## Human plasma lipid levels after a gamma-linolenic acid-rich or control fat meal

Healthy adults in a blinded crossover study ate a test meal containing either borage oil, which is rich in gamma-linolenic acid (GLA, 18:3n-6), or a control fat blended from corn, safflower, sunflower and olive oils. Plasma was drawn fasting and at 2 and 4 hours after the meal, and lipids were measured by reversed-phase LC-QTOF mass spectrometry in positive mode with internal-standard quantification. Dietary fat is absorbed and carried in chylomicrons, so plasma triacylglycerols rise after a fatty meal and take on the fatty-acid makeup of the fat eaten.

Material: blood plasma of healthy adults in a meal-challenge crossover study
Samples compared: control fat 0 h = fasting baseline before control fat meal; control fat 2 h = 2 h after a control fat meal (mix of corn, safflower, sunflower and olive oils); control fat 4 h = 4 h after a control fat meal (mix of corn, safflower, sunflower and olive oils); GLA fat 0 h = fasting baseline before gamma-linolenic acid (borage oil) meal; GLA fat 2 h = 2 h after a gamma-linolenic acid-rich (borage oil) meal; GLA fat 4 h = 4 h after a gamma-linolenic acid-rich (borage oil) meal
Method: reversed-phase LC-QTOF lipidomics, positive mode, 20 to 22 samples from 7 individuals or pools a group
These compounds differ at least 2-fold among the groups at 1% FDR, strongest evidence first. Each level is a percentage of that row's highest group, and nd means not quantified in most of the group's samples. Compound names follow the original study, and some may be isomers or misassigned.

molecule	control fat 0 h	control fat 2 h	control fat 4 h	GLA fat 0 h	GLA fat 2 h	GLA fat 4 h
TG 54:8	1	2	2	1	100	97
TG 48:5	1	24	14	1	100	90
TG 42:2	1	100	55	1	83	52
TG 48:6	2	5	4	3	100	90
TG 60:4	3	12	10	3	100	76
TG 42:3	3	29	17	2	100	78
TG 58:4	4	14	11	5	100	78
TG 48:4	3	88	57	3	96	100
TG 60:5	5	8	7	5	100	77
TG 60:6	7	9	8	7	100	77
TG 42:1	3	100	55	4	53	32
TG 44:2	3	100	60	4	77	54
TG 58:3	6	49	32	6	100	78
TG 60:3	6	41	31	6	100	78
TG 62:4	8	16	14	7	100	71
TG 64:3	8	14	11	8	100	74
TG 46:3	4	64	40	5	100	89
TG 56:10	14	10	15	17	67	100
TG 58:5	12	16	14	13	100	81
DG 36:6	17	16	17	15	93	100
TG 46:2	5	100	63	5	79	57
TG 62:3	9	30	24	8	100	73
TG 64:4	11	14	13	11	100	76
TG 46:5	11	35	23	10	100	86
TG 46:4	6	100	54	6	93	71
TG 50:6	6	32	27	8	94	100
TG 58:2	8	71	46	9	100	76
TG 54:7	7	21	16	9	100	95
TG 48:3	6	100	65	8	63	54
TG 44:1	7	100	66	8	52	36
TG 40:1	10	100	57	12	55	38
TG 46:1	7	100	71	8	56	42
TG 52:6	8	16	14	10	100	94
TG 56:2	14	86	57	15	100	80
DG 36:5	15	21	19	16	68	100
LPC 18:3	25	26	24	28	63	100
TG 56:3	16	60	40	19	100	86
TG 56:9	13	28	24	19	78	100
TG 60:2	16	99	68	16	100	77
TG 40:0	20	100	60	20	81	55
TG 50:5	10	33	26	10	90	100
TG 56:1	15	100	67	15	76	57
TG 56:4	18	38	34	20	100	81
TG 44:0	17	100	57	18	82	57
TG 62:2	20	76	54	19	100	84
TG 58:1	19	100	75	19	70	48
TG 59:3	24	100	73	24	78	61
TG 59:2	24	100	72	22	61	43
TG 42:0	26	100	62	26	77	52
TG 58:6	32	39	38	34	100	94
TG 54:6	18	63	48	22	100	79
TG 54:5	23	100	75	27	75	71
TG 52:5	16	29	31	19	78	100
TG 54:4	33	100	80	34	68	59
TG 60:1	27	100	72	31	68	50
TG 57:2	31	100	71	34	83	60
TG 57:1	31	100	67	34	72	50
TG 54:3	37	100	81	44	70	56

Highly unsaturated triacylglycerols such as TG 54:8, TG 60:6 and TG 48:6 stay near fasting levels after the control fat but rise steeply 2 to 4 hours after the borage oil meal, which fits the uptake of GLA-containing triglycerides. Shorter, more saturated species like TG 42:1, TG 44:1 and TG 40:1 climb after both meals, peaking at 2 hours and reaching roughly twice as high after the control fat. Each group is made up of repeated test days from the same seven people, so individual differences are shared across all groups.